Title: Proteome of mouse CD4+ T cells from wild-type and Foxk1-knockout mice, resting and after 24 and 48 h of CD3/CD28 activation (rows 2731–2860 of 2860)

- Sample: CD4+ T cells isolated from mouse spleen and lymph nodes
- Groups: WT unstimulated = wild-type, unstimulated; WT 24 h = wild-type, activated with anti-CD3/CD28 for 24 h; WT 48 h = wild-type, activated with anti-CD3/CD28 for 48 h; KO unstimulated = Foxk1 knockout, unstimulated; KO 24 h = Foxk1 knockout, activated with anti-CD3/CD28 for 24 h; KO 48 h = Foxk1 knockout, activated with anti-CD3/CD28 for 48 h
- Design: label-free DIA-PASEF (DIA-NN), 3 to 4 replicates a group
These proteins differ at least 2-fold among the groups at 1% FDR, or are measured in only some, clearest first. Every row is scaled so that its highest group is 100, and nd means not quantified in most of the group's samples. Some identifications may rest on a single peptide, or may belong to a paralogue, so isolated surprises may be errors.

Sodium/hydrogen exchanger 6 (Slc9a6): WT unstimulated = nd, WT 24 h = 39, WT 48 h = 100, KO unstimulated = nd, KO 24 h = nd, KO 48 h = nd; Centromere protein N (Cenpn): WT unstimulated = 100, WT 24 h = 57, WT 48 h = 53, KO unstimulated = 80, KO 24 h = 39, KO 48 h = 43; Serum paraoxonase/arylesterase 2 (Pon2): WT unstimulated = 77, WT 24 h = 54, WT 48 h = 37, KO unstimulated = 100, KO 24 h = 63, KO 48 h = 40; Alcohol dehydrogenase class-3 (Adh5): WT unstimulated = 100, WT 24 h = 88, WT 48 h = 48, KO unstimulated = 70, KO 24 h = 65, KO 48 h = 57; Androglobin (Adgb): WT unstimulated = 89, WT 24 h = 47, WT 48 h = 44, KO unstimulated = 100, KO 24 h = 55, KO 48 h = nd; Homologous-pairing protein 2 homolog (Psmc3ip): WT unstimulated = nd, WT 24 h = 100, WT 48 h = 42, KO unstimulated = nd, KO 24 h = 76, KO 48 h = 45; Kynurenine--oxoglutarate transaminase 3 (Kyat3): WT unstimulated = 49, WT 24 h = 94, WT 48 h = 100, KO unstimulated = 72, KO 24 h = 65, KO 48 h = 89; Krueppel-like factor 16 (Klf16): WT unstimulated = 54, WT 24 h = 80, WT 48 h = 100, KO unstimulated = 46, KO 24 h = 59, KO 48 h = 81; Mid1-interacting protein 1 (Mid1ip1): WT unstimulated = nd, WT 24 h = 47, WT 48 h = 100, KO unstimulated = nd, KO 24 h = nd, KO 48 h = 71; Cystathionine gamma-lyase (Cth): WT unstimulated = nd, WT 24 h = nd, WT 48 h = 100, KO unstimulated = nd, KO 24 h = nd, KO 48 h = 41; Phosphatidylinositol 4,5-bisphosphate 3-kinase catalytic subunit beta isoform (Pik3cb): WT unstimulated = 97, WT 24 h = 48, WT 48 h = nd, KO unstimulated = 100, KO 24 h = nd, KO 48 h = nd; Protein regulator of cytokinesis 1 (Prc1): WT unstimulated = nd, WT 24 h = 57, WT 48 h = 100, KO unstimulated = nd, KO 24 h = 47, KO 48 h = 86; Armadillo repeat-containing X-linked protein 3 (Armcx3): WT unstimulated = 57, WT 24 h = 76, WT 48 h = 100, KO unstimulated = 45, KO 24 h = 71, KO 48 h = 71; UDP-glucuronosyltransferase 1A7 (Ugt1a7): WT unstimulated = 67, WT 24 h = 40, WT 48 h = nd, KO unstimulated = 100, KO 24 h = 51, KO 48 h = nd; Thioredoxin, mitochondrial (Txn2): WT unstimulated = 43, WT 24 h = 100, WT 48 h = 55, KO unstimulated = 43, KO 24 h = 96, KO 48 h = 52; Collagen alpha-1(V) chain (Col5a1): WT unstimulated = 92, WT 24 h = 43, WT 48 h = nd, KO unstimulated = 100, KO 24 h = nd, KO 48 h = nd; B-cell differentiation antigen CD72 (Cd72): WT unstimulated = 100, WT 24 h = nd, WT 48 h = nd, KO unstimulated = 87, KO 24 h = 45, KO 48 h = 41; Protein Jumonji (Jarid2): WT unstimulated = 48, WT 24 h = 61, WT 48 h = 77, KO unstimulated = 59, KO 24 h = 75, KO 48 h = 100; Calpain-3 (Capn3): WT unstimulated = 100, WT 24 h = 61, WT 48 h = 37, KO unstimulated = 92, KO 24 h = 66, KO 48 h = 37.
G-protein coupled receptor 171 (Gpr171): WT unstimulated = nd, WT 24 h = 56, WT 48 h = nd, KO unstimulated = nd, KO 24 h = 47, KO 48 h = 100; Serine/threonine-protein kinase Sgk3 (Sgk3): WT unstimulated = 98, WT 24 h = 78, WT 48 h = 41, KO unstimulated = 94, KO 24 h = 100, KO 48 h = 52; 5-formyltetrahydrofolate cyclo-ligase (Mthfs): WT unstimulated = 100, WT 24 h = 39, WT 48 h = 41, KO unstimulated = 84, KO 24 h = 50, KO 48 h = 48; Torsin-4A (Tor4a): WT unstimulated = 95, WT 24 h = 56, WT 48 h = 43, KO unstimulated = 100, KO 24 h = 59, KO 48 h = 59; Transmembrane protein 41B (Tmem41b): WT unstimulated = 46, WT 24 h = 48, WT 48 h = 100, KO unstimulated = 48, KO 24 h = 44, KO 48 h = 58; Sterol O-acyltransferase 1 (Soat1): WT unstimulated = 51, WT 24 h = 49, WT 48 h = 77, KO unstimulated = 51, KO 24 h = 55, KO 48 h = 100; ETS domain-containing transcription factor ERF (Erf): WT unstimulated = 59, WT 24 h = 59, WT 48 h = 79, KO unstimulated = 48, KO 24 h = 84, KO 48 h = 100; Akirin-2 (Akirin2): WT unstimulated = nd, WT 24 h = 63, WT 48 h = 91, KO unstimulated = nd, KO 24 h = 49, KO 48 h = 100; Phosphoserine phosphatase (Psph): WT unstimulated = 62, WT 24 h = 54, WT 48 h = 100, KO unstimulated = 53, KO 24 h = 48, KO 48 h = 63; Basal cell adhesion molecule (Bcam): WT unstimulated = 94, WT 24 h = 45, WT 48 h = 41, KO unstimulated = 100, KO 24 h = 47, KO 48 h = nd; ATP synthase F(0) complex subunit j, mitochondrial (Atp5mj): WT unstimulated = 58, WT 24 h = 90, WT 48 h = 86, KO unstimulated = 44, KO 24 h = 69, KO 48 h = 100; BAG family molecular chaperone regulator 3 (Bag3): WT unstimulated = 39, WT 24 h = 56, WT 48 h = 87, KO unstimulated = 100, KO 24 h = 84, KO 48 h = 87; Girdin (Ccdc88a): WT unstimulated = 100, WT 24 h = 64, WT 48 h = 69, KO unstimulated = 98, KO 24 h = 64, KO 48 h = 39; DNA-directed RNA polymerase II subunit RPB9 (Polr2i): WT unstimulated = 100, WT 24 h = 71, WT 48 h = 85, KO unstimulated = 74, KO 24 h = 47, KO 48 h = 80; Alpha/beta hydrolase domain-containing protein 17B (Abhd17b): WT unstimulated = 43, WT 24 h = 49, WT 48 h = 84, KO unstimulated = nd, KO 24 h = nd, KO 48 h = 100; Protein FAM177A1 (Fam177a1): WT unstimulated = 47, WT 24 h = 68, WT 48 h = 100, KO unstimulated = 60, KO 24 h = 54, KO 48 h = 81; Cytochrome c oxidase assembly protein COX19 (Cox19): WT unstimulated = 60, WT 24 h = 82, WT 48 h = 93, KO unstimulated = 49, KO 24 h = 69, KO 48 h = 100; Glutathione S-transferase theta-3 (Gstt3): WT unstimulated = 43, WT 24 h = 58, WT 48 h = 85, KO unstimulated = nd, KO 24 h = 54, KO 48 h = 100; U1 small nuclear ribonucleoprotein C (Snrpc): WT unstimulated = 54, WT 24 h = 72, WT 48 h = 100, KO unstimulated = 49, KO 24 h = 57, KO 48 h = 92.
Apoptosis-stimulating of p53 protein 2 (Tp53bp2): WT unstimulated = 43, WT 24 h = 97, WT 48 h = 100, KO unstimulated = 44, KO 24 h = 96, KO 48 h = 86; UPF0729 protein C18orf32 homolog (Q91WE4): WT unstimulated = 42, WT 24 h = 78, WT 48 h = 100, KO unstimulated = 62, KO 24 h = 60, KO 48 h = 91; Intraflagellar transport protein 140 homolog (Ift140): WT unstimulated = 49, WT 24 h = 90, WT 48 h = 59, KO unstimulated = 54, KO 24 h = 100, KO 48 h = 68; Tudor and KH domain-containing protein (Tdrkh): WT unstimulated = 80, WT 24 h = 100, WT 48 h = 40, KO unstimulated = 57, KO 24 h = 100, KO 48 h = 82; Monocarboxylate transporter 7 (Slc16a6): WT unstimulated = nd, WT 24 h = 67, WT 48 h = 100, KO unstimulated = nd, KO 24 h = 49, KO 48 h = 98; Carboxypeptidase N catalytic chain (Cpn1): WT unstimulated = nd, WT 24 h = 81, WT 48 h = 43, KO unstimulated = nd, KO 24 h = 100, KO 48 h = 44; Chromodomain Y-like protein 2 (Cdyl2): WT unstimulated = 47, WT 24 h = 77, WT 48 h = 100, KO unstimulated = 58, KO 24 h = 65, KO 48 h = 88; ATP-binding cassette sub-family C member 4 (Abcc4): WT unstimulated = 43, WT 24 h = 85, WT 48 h = 66, KO unstimulated = 69, KO 24 h = 100, KO 48 h = 69; Selenocysteine lyase (Scly): WT unstimulated = 100, WT 24 h = 61, WT 48 h = 52, KO unstimulated = 96, KO 24 h = 63, KO 48 h = 48; FERM domain-containing protein 8 (Frmd8): WT unstimulated = 99, WT 24 h = 60, WT 48 h = 57, KO unstimulated = 100, KO 24 h = 56, KO 48 h = 42; Cytochrome c oxidase subunit 2 (Mtco2): WT unstimulated = 49, WT 24 h = 69, WT 48 h = 46, KO unstimulated = 100, KO 24 h = 91, KO 48 h = 70; cAMP-dependent protein kinase catalytic subunit PRKX (Prkx): WT unstimulated = 100, WT 24 h = 55, WT 48 h = 57, KO unstimulated = 98, KO 24 h = 51, KO 48 h = 43; Solute carrier family 2, facilitated glucose transporter member 3 (Slc2a3): WT unstimulated = 76, WT 24 h = 50, WT 48 h = 70, KO unstimulated = 100, KO 24 h = 49, KO 48 h = 46; 2-oxoglutarate and iron-dependent oxygenase domain-containing protein 3 (Ogfod3): WT unstimulated = 41, WT 24 h = 64, WT 48 h = 100, KO unstimulated = 49, KO 24 h = 56, KO 48 h = 60; Protein LSM14 homolog B (Lsm14b): WT unstimulated = 48, WT 24 h = 80, WT 48 h = 86, KO unstimulated = 94, KO 24 h = 81, KO 48 h = 100; Calcium-binding protein 39-like (Cab39l): WT unstimulated = 100, WT 24 h = 69, WT 48 h = 55, KO unstimulated = 75, KO 24 h = 58, KO 48 h = 48; Metalloreductase STEAP3 (Steap3): WT unstimulated = 100, WT 24 h = 66, WT 48 h = 46, KO unstimulated = 88, KO 24 h = 63, KO 48 h = 49; Transcription cofactor vestigial-like protein 4 (Vgll4): WT unstimulated = 48, WT 24 h = 59, WT 48 h = 100, KO unstimulated = 47, KO 24 h = 65, KO 48 h = 72; IQ motif-containing GTPase-activating protein 3 (Iqgap3): WT unstimulated = nd, WT 24 h = 49, WT 48 h = 100, KO unstimulated = nd, KO 24 h = nd, KO 48 h = 82.
Urokinase plasminogen activator surface receptor (Plaur): WT unstimulated = nd, WT 24 h = 68, WT 48 h = 73, KO unstimulated = 45, KO 24 h = 72, KO 48 h = 100; Na(+)/H(+) exchange regulatory cofactor NHE-RF2 (Nherf2): WT unstimulated = 97, WT 24 h = 51, WT 48 h = 44, KO unstimulated = 100, KO 24 h = 71, KO 48 h = 45; Membrane-spanning 4-domains subfamily A member 6B (Ms4a6b): WT unstimulated = 100, WT 24 h = 47, WT 48 h = nd, KO unstimulated = 68, KO 24 h = 45, KO 48 h = nd; c-Myc-binding protein (Mycbp): WT unstimulated = 50, WT 24 h = 76, WT 48 h = 100, KO unstimulated = 62, KO 24 h = 59, KO 48 h = 92; Proline/serine-rich coiled-coil protein 1 (Psrc1): WT unstimulated = nd, WT 24 h = 48, WT 48 h = 88, KO unstimulated = nd, KO 24 h = 42, KO 48 h = 100; Ribosomal RNA-processing protein 7 homolog A (Rrp7a): WT unstimulated = 52, WT 24 h = 65, WT 48 h = 100, KO unstimulated = 50, KO 24 h = 60, KO 48 h = 80; Large ribosomal subunit protein P2 (Rplp2): WT unstimulated = 55, WT 24 h = 100, WT 48 h = 93, KO unstimulated = 46, KO 24 h = 86, KO 48 h = 88; TATA box-binding protein-associated factor RNA polymerase I subunit B (Taf1b): WT unstimulated = 68, WT 24 h = 85, WT 48 h = 79, KO unstimulated = 49, KO 24 h = 90, KO 48 h = 100; Eukaryotic translation initiation factor 1 (Eif1): WT unstimulated = 45, WT 24 h = 89, WT 48 h = 100, KO unstimulated = 55, KO 24 h = 70, KO 48 h = 76; AFG1-like ATPase (Afg1l): WT unstimulated = 91, WT 24 h = 60, WT 48 h = 51, KO unstimulated = 100, KO 24 h = 79, KO 48 h = 47; BCL2/adenovirus E1B 19 kDa protein-interacting protein 2 (Bnip2): WT unstimulated = 44, WT 24 h = 92, WT 48 h = 91, KO unstimulated = 45, KO 24 h = 95, KO 48 h = 100; Ras-related protein Rab-2B (Rab2b): WT unstimulated = 93, WT 24 h = 71, WT 48 h = 74, KO unstimulated = 100, KO 24 h = 42, KO 48 h = 56; Paired immunoglobulin-like receptor B (Pirb): WT unstimulated = 48, WT 24 h = nd, WT 48 h = nd, KO unstimulated = 100, KO 24 h = nd, KO 48 h = nd; ADP-ribosyl cyclase/cyclic ADP-ribose hydrolase 1 (Cd38): WT unstimulated = 65, WT 24 h = nd, WT 48 h = nd, KO unstimulated = 100, KO 24 h = 44, KO 48 h = nd; Megakaryocyte-associated tyrosine-protein kinase (Matk): WT unstimulated = 100, WT 24 h = 59, WT 48 h = 46, KO unstimulated = nd, KO 24 h = 87, KO 48 h = 58; EKC/KEOPS complex subunit Tprkb (Tprkb): WT unstimulated = 65, WT 24 h = 83, WT 48 h = 51, KO unstimulated = 100, KO 24 h = 80, KO 48 h = 43; Inhibitor of growth protein 5 (Ing5): WT unstimulated = 80, WT 24 h = 49, WT 48 h = 66, KO unstimulated = 100, KO 24 h = 48, KO 48 h = 70; Cordon-bleu protein-like 1 (Cobll1): WT unstimulated = 92, WT 24 h = 72, WT 48 h = 75, KO unstimulated = 100, KO 24 h = 69, KO 48 h = 45; Sterol regulatory element-binding protein 1 (Srebf1): WT unstimulated = nd, WT 24 h = 42, WT 48 h = 100, KO unstimulated = nd, KO 24 h = 45, KO 48 h = 70.
Mitochondrial import inner membrane translocase subunit TIM16 (Pam16): WT unstimulated = 53, WT 24 h = 100, WT 48 h = 71, KO unstimulated = 46, KO 24 h = 75, KO 48 h = 93; Peroxisomal ATPase PEX6 (Pex6): WT unstimulated = 48, WT 24 h = 85, WT 48 h = 89, KO unstimulated = 66, KO 24 h = 90, KO 48 h = 100; DNA polymerase epsilon subunit 3 (Pole3): WT unstimulated = 51, WT 24 h = 100, WT 48 h = 57, KO unstimulated = 47, KO 24 h = 87, KO 48 h = 84; Ras-related protein Rap-1A (Rap1a): WT unstimulated = 55, WT 24 h = 56, WT 48 h = 85, KO unstimulated = 44, KO 24 h = 60, KO 48 h = 100; Centrobin (Cntrob): WT unstimulated = 61, WT 24 h = 42, WT 48 h = 44, KO unstimulated = 100, KO 24 h = 44, KO 48 h = 42; Paternally-expressed gene 3 protein (Peg3): WT unstimulated = 100, WT 24 h = nd, WT 48 h = 48, KO unstimulated = nd, KO 24 h = nd, KO 48 h = nd; Zinc finger protein 362 (Zfp362): WT unstimulated = 100, WT 24 h = 58, WT 48 h = 66, KO unstimulated = 97, KO 24 h = 54, KO 48 h = 48; Ankyrin repeat and SOCS box protein 3 (Asb3): WT unstimulated = 55, WT 24 h = 85, WT 48 h = 78, KO unstimulated = 45, KO 24 h = 96, KO 48 h = 100; Plasmalemma vesicle-associated protein (Plvap): WT unstimulated = 75, WT 24 h = nd, WT 48 h = nd, KO unstimulated = 100, KO 24 h = 49, KO 48 h = nd; ADP-ribosylation factor-like protein 8A (Arl8a): WT unstimulated = 73, WT 24 h = 60, WT 48 h = 48, KO unstimulated = 100, KO 24 h = 76, KO 48 h = 59; Kelch domain-containing protein 3 (Klhdc3): WT unstimulated = nd, WT 24 h = 46, WT 48 h = 100, KO unstimulated = nd, KO 24 h = nd, KO 48 h = 57; Adenylyl cyclase-associated protein 2 (Cap2): WT unstimulated = 100, WT 24 h = 87, WT 48 h = 64, KO unstimulated = 58, KO 24 h = 81, KO 48 h = 44; Reticulophagy regulator 1 (Retreg1): WT unstimulated = nd, WT 24 h = 84, WT 48 h = 90, KO unstimulated = 48, KO 24 h = 100, KO 48 h = 88; MAP kinase-activated protein kinase 5 (Mapkapk5): WT unstimulated = 100, WT 24 h = 70, WT 48 h = 55, KO unstimulated = 49, KO 24 h = 56, KO 48 h = 59; Pro-cathepsin H (Ctsh): WT unstimulated = 49, WT 24 h = nd, WT 48 h = nd, KO unstimulated = 100, KO 24 h = nd, KO 48 h = nd; Synaptopodin (Synpo): WT unstimulated = 63, WT 24 h = 48, WT 48 h = 46, KO unstimulated = 100, KO 24 h = 66, KO 48 h = 63; Zinc finger protein 444 (Zfp444): WT unstimulated = 47, WT 24 h = 60, WT 48 h = 100, KO unstimulated = 65, KO 24 h = 96, KO 48 h = 94; Plakophilin-1 (Pkp1): WT unstimulated = 100, WT 24 h = 62, WT 48 h = 60, KO unstimulated = 56, KO 24 h = 78, KO 48 h = 45; Histone-lysine N-methyltransferase SUV39H2 (Suv39h2): WT unstimulated = 80, WT 24 h = 55, WT 48 h = 75, KO unstimulated = 68, KO 24 h = 48, KO 48 h = 100.
Myozenin-2 (Myoz2): WT unstimulated = nd, WT 24 h = nd, WT 48 h = nd, KO unstimulated = 100, KO 24 h = 44, KO 48 h = nd; Peptidyl-prolyl cis-trans isomerase C (Ppic): WT unstimulated = 48, WT 24 h = 44, WT 48 h = 71, KO unstimulated = 100, KO 24 h = 50, KO 48 h = 60; Transforming protein RhoA (Rhoa): WT unstimulated = 100, WT 24 h = 76, WT 48 h = 75, KO unstimulated = 93, KO 24 h = 45, KO 48 h = 94; DNA-directed RNA polymerases I, II, and III subunit RPABC5 (Polr2l): WT unstimulated = 45, WT 24 h = 100, WT 48 h = 54, KO unstimulated = 57, KO 24 h = 88, KO 48 h = 93; Derlin-2 (Derl2): WT unstimulated = 91, WT 24 h = 57, WT 48 h = 49, KO unstimulated = 100, KO 24 h = 52, KO 48 h = 58; Tubulin-specific chaperone C (Tbcc): WT unstimulated = 100, WT 24 h = 90, WT 48 h = 48, KO unstimulated = 84, KO 24 h = 86, KO 48 h = 73; Endoplasmic reticulum lectin 1 (Erlec1): WT unstimulated = 64, WT 24 h = 44, WT 48 h = 76, KO unstimulated = 100, KO 24 h = 47, KO 48 h = 76; Zinc finger protein 728 (Znf728): WT unstimulated = 72, WT 24 h = 91, WT 48 h = nd, KO unstimulated = 61, KO 24 h = 100, KO 48 h = 46; Serine racemase (Srr): WT unstimulated = 100, WT 24 h = 48, WT 48 h = nd, KO unstimulated = 95, KO 24 h = 64, KO 48 h = nd; NADH-ubiquinone oxidoreductase chain 2 (mt-Nd2): WT unstimulated = 100, WT 24 h = 68, WT 48 h = 54, KO unstimulated = 83, KO 24 h = 50, KO 48 h = 59; Dynein, axonemal, heavy chain 9 (Dnah9): WT unstimulated = 100, WT 24 h = 61, WT 48 h = 46, KO unstimulated = 96, KO 24 h = 74, KO 48 h = 48; Methylmalonyl-CoA epimerase, mitochondrial (Mcee): WT unstimulated = 89, WT 24 h = 45, WT 48 h = 55, KO unstimulated = 100, KO 24 h = 84, KO 48 h = 64; Phosphatidylglycerophosphatase and protein-tyrosine phosphatase 1 (Ptpmt1): WT unstimulated = nd, WT 24 h = 77, WT 48 h = 100, KO unstimulated = 46, KO 24 h = 68, KO 48 h = 89; Trafficking protein particle complex subunit 3 (Trappc3): WT unstimulated = 100, WT 24 h = 76, WT 48 h = 47, KO unstimulated = 87, KO 24 h = 75, KO 48 h = 67; Cytochrome b-c1 complex subunit 9 (Uqcr10): WT unstimulated = 65, WT 24 h = 68, WT 48 h = 46, KO unstimulated = 100, KO 24 h = 75, KO 48 h = 46; Structural maintenance of chromosomes protein 1B (Smc1b): WT unstimulated = nd, WT 24 h = 49, WT 48 h = nd, KO unstimulated = 100, KO 24 h = 60, KO 48 h = nd; E3 ubiquitin-protein ligase RNF187 (Rnf187): WT unstimulated = nd, WT 24 h = 82, WT 48 h = 82, KO unstimulated = nd, KO 24 h = 46, KO 48 h = 100; Sodium/potassium-transporting ATPase subunit alpha-4 (Atp1a4): WT unstimulated = 68, WT 24 h = 48, WT 48 h = 100, KO unstimulated = 70, KO 24 h = 47, KO 48 h = 92; Glycerol-3-phosphate acyltransferase 4 (Gpat4): WT unstimulated = 50, WT 24 h = 73, WT 48 h = 100, KO unstimulated = 67, KO 24 h = 74, KO 48 h = 90.
AF4/FMR2 family member 1 (Aff1): WT unstimulated = 100, WT 24 h = 64, WT 48 h = 47, KO unstimulated = 87, KO 24 h = 60, KO 48 h = 65; DNA repair protein RAD51 homolog 1 (Rad51): WT unstimulated = 42, WT 24 h = 72, WT 48 h = 100, KO unstimulated = nd, KO 24 h = 49, KO 48 h = 88; Copper chaperone for superoxide dismutase (Ccs): WT unstimulated = 93, WT 24 h = 77, WT 48 h = 49, KO unstimulated = 100, KO 24 h = 66, KO 48 h = 64; Protein cereblon (Crbn): WT unstimulated = 65, WT 24 h = 74, WT 48 h = 88, KO unstimulated = 90, KO 24 h = 48, KO 48 h = 100; Ribonucleoside-diphosphate reductase subunit M2 B (Rrm2b): WT unstimulated = 100, WT 24 h = 56, WT 48 h = nd, KO unstimulated = 99, KO 24 h = nd, KO 48 h = 48; Neutrophil elastase (Elane): WT unstimulated = 49, WT 24 h = nd, WT 48 h = nd, KO unstimulated = 100, KO 24 h = nd, KO 48 h = nd; Tumor suppressor candidate gene 1 protein homolog (Tusc1): WT unstimulated = 67, WT 24 h = 55, WT 48 h = 50, KO unstimulated = 100, KO 24 h = 78, KO 48 h = 62; Beta/gamma crystallin domain-containing protein 3 (Crybg3): WT unstimulated = nd, WT 24 h = 85, WT 48 h = 82, KO unstimulated = nd, KO 24 h = 66, KO 48 h = 100; Polyadenylate-binding protein-interacting protein 2B (Paip2b): WT unstimulated = nd, WT 24 h = 85, WT 48 h = 44, KO unstimulated = nd, KO 24 h = 67, KO 48 h = 100; Four and a half LIM domains protein 1 (Fhl1): WT unstimulated = 70, WT 24 h = nd, WT 48 h = nd, KO unstimulated = 100, KO 24 h = 61, KO 48 h = nd; Serum amyloid A-3 protein (Saa3): WT unstimulated = 100, WT 24 h = nd, WT 48 h = nd, KO unstimulated = 64, KO 24 h = nd, KO 48 h = nd; DET1 homolog (Det1): WT unstimulated = 58, WT 24 h = 100, WT 48 h = nd, KO unstimulated = 91, KO 24 h = nd, KO 48 h = nd; Kielin/chordin-like protein (Kcp): WT unstimulated = 98, WT 24 h = 100, WT 48 h = 66, KO unstimulated = nd, KO 24 h = 87, KO 48 h = 87; C-C motif chemokine 21a (Ccl21a): WT unstimulated = 100, WT 24 h = nd, WT 48 h = nd, KO unstimulated = 97, KO 24 h = nd, KO 48 h = nd; BAH and coiled-coil domain-containing protein 1 (Bahcc1): WT unstimulated = nd, WT 24 h = nd, WT 48 h = 100, KO unstimulated = nd, KO 24 h = nd, KO 48 h = 97; Alpha-protein kinase 3 (Alpk3): WT unstimulated = nd, WT 24 h = nd, WT 48 h = 100, KO unstimulated = nd, KO 24 h = nd, KO 48 h = 97.